**Pseudomonas putida engineered strain proteome over time in deepwell plates versus culture tubes (1 to 108 of 652)**

An engineered Pseudomonas putida KT2440 strain from an isoprenol biosensor and production study was grown in two formats, 96-deepwell plates and culture tubes. Cells were sampled at 8, 24 and 48 hours. The comparison follows how the proteome shifts as cultures move from early growth into later phases, and whether culture format, which affects aeration, changes that trajectory.

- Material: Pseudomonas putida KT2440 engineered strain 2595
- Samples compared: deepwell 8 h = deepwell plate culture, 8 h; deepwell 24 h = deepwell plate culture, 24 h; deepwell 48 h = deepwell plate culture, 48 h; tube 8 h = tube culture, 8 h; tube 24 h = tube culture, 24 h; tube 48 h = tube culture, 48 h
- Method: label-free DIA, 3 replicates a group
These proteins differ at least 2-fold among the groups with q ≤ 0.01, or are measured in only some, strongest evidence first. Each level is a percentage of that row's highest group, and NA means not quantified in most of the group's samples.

- hmgA – Homogentisate 1,2-dioxygenase  deepwell 8 h = 2, deepwell 24 h = 15, deepwell 48 h = 19, tube 8 h = NA, tube 24 h = 72, tube 48 h = 100
- azoR2 – FMN-dependent NADH:quinone oxidoreductase 2  deepwell 8 h = 15, deepwell 24 h = 79, deepwell 48 h = 100, tube 8 h = NA, tube 24 h = <1, tube 48 h = NA
- PP_2052 – Hydrolase, haloacid dehalogenase-like family  deepwell 8 h = 90, deepwell 24 h = 2, deepwell 48 h = 3, tube 8 h = 100, tube 24 h = 11, tube 48 h = 3
- PP_1246 – Conserved domain protein  deepwell 8 h = 94, deepwell 24 h = 11, deepwell 48 h = 23, tube 8 h = 100, tube 24 h = 4, tube 48 h = <1
- PP_3783 – Syringomycin biosynthesis enzyme 2  deepwell 8 h = 100, deepwell 24 h = 6, deepwell 48 h = 6, tube 8 h = 99, tube 24 h = 5, tube 48 h = <1
- PP_3781 – Oxygen-independent Coproporphyrinogen III oxidase family protein  deepwell 8 h = 67, deepwell 24 h = 4, deepwell 48 h = 4, tube 8 h = 100, tube 24 h = 38, tube 48 h = 6
- cioB – Ubiquinol oxidase subunit II, cyanide insensitive  deepwell 8 h = 34, deepwell 24 h = 100, deepwell 48 h = 87, tube 8 h = 2, tube 24 h = 80, tube 48 h = 92
- rpoS – RNA polymerase sigma factor RpoS  deepwell 8 h = 100, deepwell 24 h = 8, deepwell 48 h = 2, tube 8 h = 82, tube 24 h = 14, tube 48 h = 2
- PP_1663 – Dehydrogenase  deepwell 8 h = 41, deepwell 24 h = 50, deepwell 48 h = 3, tube 8 h = 45, tube 24 h = 95, tube 48 h = 100
- PP_4100 – Transcriptional regulator, Cro/CI family  deepwell 8 h = 76, deepwell 24 h = 3, deepwell 48 h = NA, tube 8 h = 100, tube 24 h = 30, tube 48 h = NA
- PP_1786 – Glycosyl transferase, putative  deepwell 8 h = 90, deepwell 24 h = 28, deepwell 48 h = 33, tube 8 h = 100, tube 24 h = 43, tube 48 h = 6
- katE – Catalase  deepwell 8 h = 1, deepwell 24 h = 25, deepwell 48 h = 45, tube 8 h = 13, tube 24 h = 69, tube 48 h = 100
- hpd – 4-hydroxyphenylpyruvate dioxygenase  deepwell 8 h = 11, deepwell 24 h = 60, deepwell 48 h = 73, tube 8 h = 7, tube 24 h = 75, tube 48 h = 100
- PP_2476 – Alcohol dehydrogenase, zinc-containing  deepwell 8 h = 21, deepwell 24 h = 83, deepwell 48 h = 89, tube 8 h = 5, tube 24 h = 15, tube 48 h = 100
- PP_2007 – P-47-related protein  deepwell 8 h = 7, deepwell 24 h = 100, deepwell 48 h = 75, tube 8 h = 4, tube 24 h = 73, tube 48 h = 87
- PP_4619 – Maleylacetoacetate isomerase, putative  deepwell 8 h = 6, deepwell 24 h = 34, deepwell 48 h = 42, tube 8 h = 7, tube 24 h = 68, tube 48 h = 100
- PP_3379 – Epimerase KguE, putative  deepwell 8 h = 100, deepwell 24 h = 11, deepwell 48 h = 10, tube 8 h = 77, tube 24 h = 7, tube 48 h = 2
- PP_4856 – Bacterioferritin, putative  deepwell 8 h = 4, deepwell 24 h = 34, deepwell 48 h = 29, tube 8 h = 12, tube 24 h = 27, tube 48 h = 100
- PP_3777 – Methyltransferase domain-containing protein  deepwell 8 h = 100, deepwell 24 h = 1, deepwell 48 h = NA, tube 8 h = 99, tube 24 h = 8, tube 48 h = NA
- fumC-1 – Fumarate hydratase class II  deepwell 8 h = 2, deepwell 24 h = 10, deepwell 48 h = 16, tube 8 h = 7, tube 24 h = 74, tube 48 h = 100
- arsC-1 – Arsenate reductase  deepwell 8 h = 88, deepwell 24 h = 5, deepwell 48 h = 14, tube 8 h = 100, tube 24 h = 51, tube 48 h = 3
- pcaF – Beta-ketoadipyl CoA thiolase PcaF  deepwell 8 h = 25, deepwell 24 h = 84, deepwell 48 h = 100, tube 8 h = 2, tube 24 h = 13, tube 48 h = 7
- kguK – 2-ketogluconate kinase  deepwell 8 h = 100, deepwell 24 h = 32, deepwell 48 h = 35, tube 8 h = 77, tube 24 h = 12, tube 48 h = 2
- PP_2130 – Soluble lytic transglycosylase, putative  deepwell 8 h = 100, deepwell 24 h = 14, deepwell 48 h = 13, tube 8 h = 89, tube 24 h = 58, tube 48 h = 2
- algZ – Alginate biosynthesis transcriptional activator  deepwell 8 h = 4, deepwell 24 h = 18, deepwell 48 h = 21, tube 8 h = 7, tube 24 h = 45, tube 48 h = 100
- PP_2492 – Butanol dehydrogenase, NADH-dependent, putative  deepwell 8 h = 20, deepwell 24 h = 78, deepwell 48 h = 100, tube 8 h = 8, tube 24 h = 9, tube 48 h = 35
- PP_1502 – OmpA family protein  deepwell 8 h = 10, deepwell 24 h = 57, deepwell 48 h = 56, tube 8 h = 18, tube 24 h = 50, tube 48 h = 100
- PP_3290 – Universal stress protein family  deepwell 8 h = 11, deepwell 24 h = 39, deepwell 48 h = 38, tube 8 h = 11, tube 24 h = 73, tube 48 h = 100
- PP_4513 – Selenoprotein  deepwell 8 h = 7, deepwell 24 h = 11, deepwell 48 h = NA, tube 8 h = 2, tube 24 h = 100, tube 48 h = 71
- PP_4396 – Flagellar biosynthesis protein FlgN  deepwell 8 h = 100, deepwell 24 h = 4, deepwell 48 h = 3, tube 8 h = 38, tube 24 h = 14, tube 48 h = NA
- kguD – 2-ketogluconate 6-phosphate reductase  deepwell 8 h = 80, deepwell 24 h = 75, deepwell 48 h = 100, tube 8 h = 57, tube 24 h = 19, tube 48 h = 15
- PP_0797 – DUF2383 domain-containing protein  deepwell 8 h = 7, deepwell 24 h = 48, deepwell 48 h = 11, tube 8 h = 16, tube 24 h = 40, tube 48 h = 100
- PP_0354 – CBS domain protein  deepwell 8 h = 4, deepwell 24 h = 61, deepwell 48 h = 89, tube 8 h = 5, tube 24 h = 100, tube 48 h = 65
- cspA-1 – Cold shock protein CspA  deepwell 8 h = 100, deepwell 24 h = 4, deepwell 48 h = NA, tube 8 h = 47, tube 24 h = 7, tube 48 h = NA
- pcaH – Protocatechuate 3,4-dioxygenase, beta subunit  deepwell 8 h = 92, deepwell 24 h = 100, deepwell 48 h = 88, tube 8 h = 14, tube 24 h = 37, tube 48 h = 37
- PP_4707 – OsmY-related protein  deepwell 8 h = 10, deepwell 24 h = 65, deepwell 48 h = 3, tube 8 h = 32, tube 24 h = 100, tube 48 h = 83
- PP_4032 – Outer membrane lipoprotein Blc, putative  deepwell 8 h = 3, deepwell 24 h = 25, deepwell 48 h = 59, tube 8 h = 6, tube 24 h = 22, tube 48 h = 100
- PP_4620 – Fumarylacetoacetase  deepwell 8 h = 17, deepwell 24 h = 44, deepwell 48 h = 49, tube 8 h = 14, tube 24 h = 78, tube 48 h = 100
- PP_2745 – Universal stress protein family  deepwell 8 h = 6, deepwell 24 h = 38, deepwell 48 h = 27, tube 8 h = 11, tube 24 h = 69, tube 48 h = 100
- PP_4528 – Transcriptional regulator  deepwell 8 h = 3, deepwell 24 h = 19, deepwell 48 h = 25, tube 8 h = 7, tube 24 h = 25, tube 48 h = 100
- PP_2564 – Quercetin 2,3-dioxygenase  deepwell 8 h = 4, deepwell 24 h = 71, deepwell 48 h = 100, tube 8 h = NA, tube 24 h = NA, tube 48 h = NA
- osmC – Osmotically inducible protein OsmC  deepwell 8 h = 2, deepwell 24 h = 51, deepwell 48 h = 54, tube 8 h = 7, tube 24 h = 37, tube 48 h = 100
- pcaG – Protocatechuate 3,4-dioxygenase, alpha subunit  deepwell 8 h = 97, deepwell 24 h = 97, deepwell 48 h = 100, tube 8 h = 4, tube 24 h = 54, tube 48 h = 41
- PP_2006 – Protein OrfX2/OrfX3/P47 domain-containing protein  deepwell 8 h = 11, deepwell 24 h = 100, deepwell 48 h = 87, tube 8 h = 8, tube 24 h = 74, tube 48 h = 73
- emrA – Multidrug efflux MFS membrane fusion protein  deepwell 8 h = 12, deepwell 24 h = 100, deepwell 48 h = 89, tube 8 h = 2, tube 24 h = 3, tube 48 h = 4
- PP_3383 – Gluconate dehydrogenase, putative  deepwell 8 h = 100, deepwell 24 h = 80, deepwell 48 h = 52, tube 8 h = 96, tube 24 h = 12, tube 48 h = 8
- PP_4836 – Copper chaperone PCu(A)C  deepwell 8 h = 12, deepwell 24 h = 100, deepwell 48 h = 32, tube 8 h = 3, tube 24 h = 51, tube 48 h = 19
- argC2 – N-acetyl-gamma-glutamyl-phosphate reductase 2  deepwell 8 h = 100, deepwell 24 h = 49, deepwell 48 h = 53, tube 8 h = 43, tube 24 h = 14, tube 48 h = 4
- PP_3230 – Phosphoribosyl transferase domain protein  deepwell 8 h = 5, deepwell 24 h = 33, deepwell 48 h = 16, tube 8 h = 3, tube 24 h = 46, tube 48 h = 100
- fis – DNA-binding protein Fis  deepwell 8 h = 77, deepwell 24 h = 6, deepwell 48 h = 3, tube 8 h = 100, tube 24 h = 11, tube 48 h = 4
- PP_4737 – D-lactate dehydrogenase, putative  deepwell 8 h = 6, deepwell 24 h = 18, deepwell 48 h = 27, tube 8 h = 24, tube 24 h = 100, tube 48 h = 99
- PP_3156 – Universal stress protein family  deepwell 8 h = 11, deepwell 24 h = 100, deepwell 48 h = 61, tube 8 h = 6, tube 24 h = 39, tube 48 h = 68
- lpdV – Dihydrolipoyl dehydrogenase  deepwell 8 h = 7, deepwell 24 h = 13, deepwell 48 h = 5, tube 8 h = 7, tube 24 h = 100, tube 48 h = 58
- PP_1503 – DUF4398 domain-containing protein  deepwell 8 h = 11, deepwell 24 h = 64, deepwell 48 h = 55, tube 8 h = 19, tube 24 h = 60, tube 48 h = 100
- PP_4669 – OmpA family protein  deepwell 8 h = 71, deepwell 24 h = 6, deepwell 48 h = NA, tube 8 h = 100, tube 24 h = 11, tube 48 h = NA
- PP_4867 – Branched-chain amino acid ABC transporter, periplasmic amino acid-binding protein  deepwell 8 h = 72, deepwell 24 h = 72, deepwell 48 h = 12, tube 8 h = 100, tube 24 h = 99, tube 48 h = 87
- catA – Catechol 1,2-dioxygenase  deepwell 8 h = 4, deepwell 24 h = 12, deepwell 48 h = 9, tube 8 h = 100, tube 24 h = 72, tube 48 h = 28
- PP_5353 – Tim44-like domain-containing protein  deepwell 8 h = 71, deepwell 24 h = 24, deepwell 48 h = 21, tube 8 h = 100, tube 24 h = 37, tube 48 h = 4
- PP_3234 – Heat shock protein, HSP20 family  deepwell 8 h = 7, deepwell 24 h = 13, deepwell 48 h = 15, tube 8 h = 9, tube 24 h = 28, tube 48 h = 100
- bkdA2 – 2-oxoisovalerate dehydrogenase, beta subunit  deepwell 8 h = 4, deepwell 24 h = 14, deepwell 48 h = 18, tube 8 h = 21, tube 24 h = 100, tube 48 h = 66
- aroF-2 – Phospho-2-dehydro-3-deoxyheptonate aldolase  deepwell 8 h = 100, deepwell 24 h = NA, deepwell 48 h = NA, tube 8 h = 2, tube 24 h = NA, tube 48 h = NA
- PP_3550 – Transcriptional regulator EmrR, putative  deepwell 8 h = 25, deepwell 24 h = 100, deepwell 48 h = 88, tube 8 h = 3, tube 24 h = 6, tube 48 h = 6
- ttcA – tRNA-cytidine(32) 2-sulfurtransferase  deepwell 8 h = 91, deepwell 24 h = 12, deepwell 48 h = 13, tube 8 h = 100, tube 24 h = 50, tube 48 h = 11
- PP_0693 – Chromosome partitioning protein ParA  deepwell 8 h = 98, deepwell 24 h = 7, deepwell 48 h = 6, tube 8 h = 100, tube 24 h = 33, tube 48 h = 4
- PP_5232 – Transcriptional regulator SutA RNAP-binding domain-containing protein  deepwell 8 h = 99, deepwell 24 h = 65, deepwell 48 h = 11, tube 8 h = 98, tube 24 h = 100, tube 48 h = 53
- PP_3785 – Uncharacterized protein  deepwell 8 h = 85, deepwell 24 h = 48, deepwell 48 h = 49, tube 8 h = 100, tube 24 h = 34, tube 48 h = 13
- anr – Transcriptional regulator Anr  deepwell 8 h = 80, deepwell 24 h = 13, deepwell 48 h = 12, tube 8 h = 100, tube 24 h = 52, tube 48 h = 23
- PP_1272 – Multidrug efflux MFS membrane fusion protein, putative  deepwell 8 h = 22, deepwell 24 h = 96, deepwell 48 h = 100, tube 8 h = NA, tube 24 h = 12, tube 48 h = 50
- PP_2491 – ThiJ/PfpI family protein  deepwell 8 h = 35, deepwell 24 h = 100, deepwell 48 h = 54, tube 8 h = 7, tube 24 h = 10, tube 48 h = 39
- PP_5258 – Aldehyde dehydrogenase family protein  deepwell 8 h = 10, deepwell 24 h = 16, deepwell 48 h = 14, tube 8 h = 6, tube 24 h = 13, tube 48 h = 100
- PP_2381 – Conserved domain protein  deepwell 8 h = 21, deepwell 24 h = 74, deepwell 48 h = 100, tube 8 h = 17, tube 24 h = 80, tube 48 h = 50
- rmlC – dTDP-4-dehydrorhamnose 3,5-epimerase  deepwell 8 h = 100, deepwell 24 h = 33, deepwell 48 h = 26, tube 8 h = 75, tube 24 h = 46, tube 48 h = 9
- bkdB – 2-oxoisovalerate dehydrogenase, lipoamide acyltransferase component  deepwell 8 h = 2, deepwell 24 h = 17, deepwell 48 h = 18, tube 8 h = 4, tube 24 h = 100, tube 48 h = 54
- PP_1273 – Multidrug efflux MFS outer membrane protein, putative  deepwell 8 h = 18, deepwell 24 h = 76, deepwell 48 h = 100, tube 8 h = NA, tube 24 h = 6, tube 48 h = 44
- PP_3288 – Universal stress protein family  deepwell 8 h = 17, deepwell 24 h = 44, deepwell 48 h = 54, tube 8 h = 17, tube 24 h = 77, tube 48 h = 100
- PP_2216 – Acyl-CoA dehydrogenase family protein  deepwell 8 h = 4, deepwell 24 h = 9, deepwell 48 h = 23, tube 8 h = 3, tube 24 h = 42, tube 48 h = 100
- lipA – Lipoyl synthase  deepwell 8 h = 96, deepwell 24 h = 8, deepwell 48 h = 10, tube 8 h = 100, tube 24 h = 37, tube 48 h = 12
- recA – Protein RecA  deepwell 8 h = 100, deepwell 24 h = 25, deepwell 48 h = 17, tube 8 h = 96, tube 24 h = 61, tube 48 h = 24
- PP_3402 – DUF1652 domain-containing protein  deepwell 8 h = 5, deepwell 24 h = 38, deepwell 48 h = 85, tube 8 h = 7, tube 24 h = 44, tube 48 h = 100
- PP_0383 – Tryptophan 2-monooxygenase, putative  deepwell 8 h = 14, deepwell 24 h = 47, deepwell 48 h = 58, tube 8 h = 14, tube 24 h = 72, tube 48 h = 100
- PP_3765 – Transcriptional regulator MvaT, P16 subunit, putative  deepwell 8 h = 24, deepwell 24 h = 61, deepwell 48 h = 100, tube 8 h = 29, tube 24 h = 57, tube 48 h = 75
- alr – Broad specificity amino-acid racemase  deepwell 8 h = 35, deepwell 24 h = 9, deepwell 48 h = 4, tube 8 h = 100, tube 24 h = 9, tube 48 h = 6
- mmsB – 3-hydroxyisobutyrate dehydrogenase  deepwell 8 h = 15, deepwell 24 h = 59, deepwell 48 h = 55, tube 8 h = 20, tube 24 h = 67, tube 48 h = 100
- PP_3530 – S-ureidoglycine aminohydrolase  deepwell 8 h = 20, deepwell 24 h = 67, deepwell 48 h = 100, tube 8 h = 15, tube 24 h = 23, tube 48 h = 34
- rlmN – Dual-specificity RNA methyltransferase RlmN  deepwell 8 h = 94, deepwell 24 h = 24, deepwell 48 h = 7, tube 8 h = 100, tube 24 h = 67, tube 48 h = 12
- pilH – Type IV pili response regulator PilH  deepwell 8 h = 84, deepwell 24 h = 100, deepwell 48 h = 9, tube 8 h = 92, tube 24 h = 99, tube 48 h = 62
- dppA – Dipeptide ABC transporter, periplasmic dipeptide-binding protein  deepwell 8 h = 100, deepwell 24 h = 54, deepwell 48 h = 97, tube 8 h = 76, tube 24 h = 54, tube 48 h = 6
- fdhE – Protein FdhE homolog  deepwell 8 h = 65, deepwell 24 h = 23, deepwell 48 h = 20, tube 8 h = 100, tube 24 h = 47, tube 48 h = 6
- PP_4855 – Osmotically-inducible lipoprotein OsmE  deepwell 8 h = NA, deepwell 24 h = 72, deepwell 48 h = 35, tube 8 h = 7, tube 24 h = 41, tube 48 h = 100
- PP_0804 – Protein secretion ABC efflux system, permease and ATP-binding protein  deepwell 8 h = 89, deepwell 24 h = 61, deepwell 48 h = 60, tube 8 h = 100, tube 24 h = 67, tube 48 h = 1
- PP_3998 – Glutathione S-transferase domain protein  deepwell 8 h = 6, deepwell 24 h = 82, deepwell 48 h = 100, tube 8 h = NA, tube 24 h = NA, tube 48 h = 2
- PP_2422 – Alkyl hydroperoxide reductase AhpD  deepwell 8 h = 51, deepwell 24 h = 90, deepwell 48 h = 7, tube 8 h = 41, tube 24 h = 100, tube 48 h = 51
- PP_0536 – Hemerythrin-like domain-containing protein  deepwell 8 h = 10, deepwell 24 h = 69, deepwell 48 h = 83, tube 8 h = 6, tube 24 h = 73, tube 48 h = 100
- lctP – L-lactate transporter  deepwell 8 h = 13, deepwell 24 h = 20, deepwell 48 h = 20, tube 8 h = 24, tube 24 h = 100, tube 48 h = 97
- PP_4362 – HPt domain-containing protein  deepwell 8 h = 100, deepwell 24 h = 75, deepwell 48 h = 57, tube 8 h = 79, tube 24 h = 62, tube 48 h = 9
- PP_4886 – Hcp1 family type VI secretion system effector  deepwell 8 h = 100, deepwell 24 h = 17, deepwell 48 h = 13, tube 8 h = 88, tube 24 h = 68, tube 48 h = 10
- quiC1 – 3-dehydroshikimate dehydratase  deepwell 8 h = 60, deepwell 24 h = 88, deepwell 48 h = 100, tube 8 h = 13, tube 24 h = 27, tube 48 h = 34
- PP_3834 – non-specific serine/threonine protein kinase  deepwell 8 h = 6, deepwell 24 h = 40, deepwell 48 h = 39, tube 8 h = 8, tube 24 h = 39, tube 48 h = 100
- PP_3232 – Acetyltransferase, GNAT family  deepwell 8 h = 16, deepwell 24 h = 31, deepwell 48 h = 37, tube 8 h = 18, tube 24 h = 72, tube 48 h = 100
- PP_0482 – Ferroxidase  deepwell 8 h = 20, deepwell 24 h = 38, deepwell 48 h = 100, tube 8 h = 17, tube 24 h = 36, tube 48 h = 48
- lldD – L-lactate dehydrogenase  deepwell 8 h = 18, deepwell 24 h = 34, deepwell 48 h = 42, tube 8 h = 25, tube 24 h = 93, tube 48 h = 100
- apeB – Probable M18 family aminopeptidase 2  deepwell 8 h = 3, deepwell 24 h = 32, deepwell 48 h = 100, tube 8 h = NA, tube 24 h = 10, tube 48 h = 81
- fadAx – 3-ketoacyl-CoA thiolase  deepwell 8 h = 15, deepwell 24 h = 30, deepwell 48 h = 35, tube 8 h = 16, tube 24 h = 68, tube 48 h = 100
- fliS – Flagellar biosynthetis protein FliS  deepwell 8 h = 90, deepwell 24 h = 29, deepwell 48 h = 28, tube 8 h = 100, tube 24 h = 70, tube 48 h = 14
- recQ – ATP-dependent DNA helicase RecQ  deepwell 8 h = 79, deepwell 24 h = 19, deepwell 48 h = 18, tube 8 h = 100, tube 24 h = 41, tube 48 h = 11
- PP_2907 – DNA-binding response regulator  deepwell 8 h = 11, deepwell 24 h = 38, deepwell 48 h = 15, tube 8 h = 6, tube 24 h = 9, tube 48 h = 100
- PP_0085 – DUF883 domain-containing protein  deepwell 8 h = 7, deepwell 24 h = 26, deepwell 48 h = 25, tube 8 h = 12, tube 24 h = 26, tube 48 h = 100
- PP_2182 – ProQ/FinO domain-containing protein  deepwell 8 h = 100, deepwell 24 h = 31, deepwell 48 h = 12, tube 8 h = 98, tube 24 h = 32, tube 48 h = 15

The homogentisate route of tyrosine breakdown rises with time and is highest in tubes at 48 h. This route includes 4-hydroxyphenylpyruvate dioxygenase, homogentisate 1,2-dioxygenase and the putative maleylacetoacetate isomerase PP_4619. The sigma factor RpoS and flagellar proteins such as FlgN peak at 8 h in both formats. Some enzymes, such as the beta-ketoadipyl-CoA thiolase PcaF and the putative butanol dehydrogenase PP_2492, are high mainly in deepwell cultures at later times.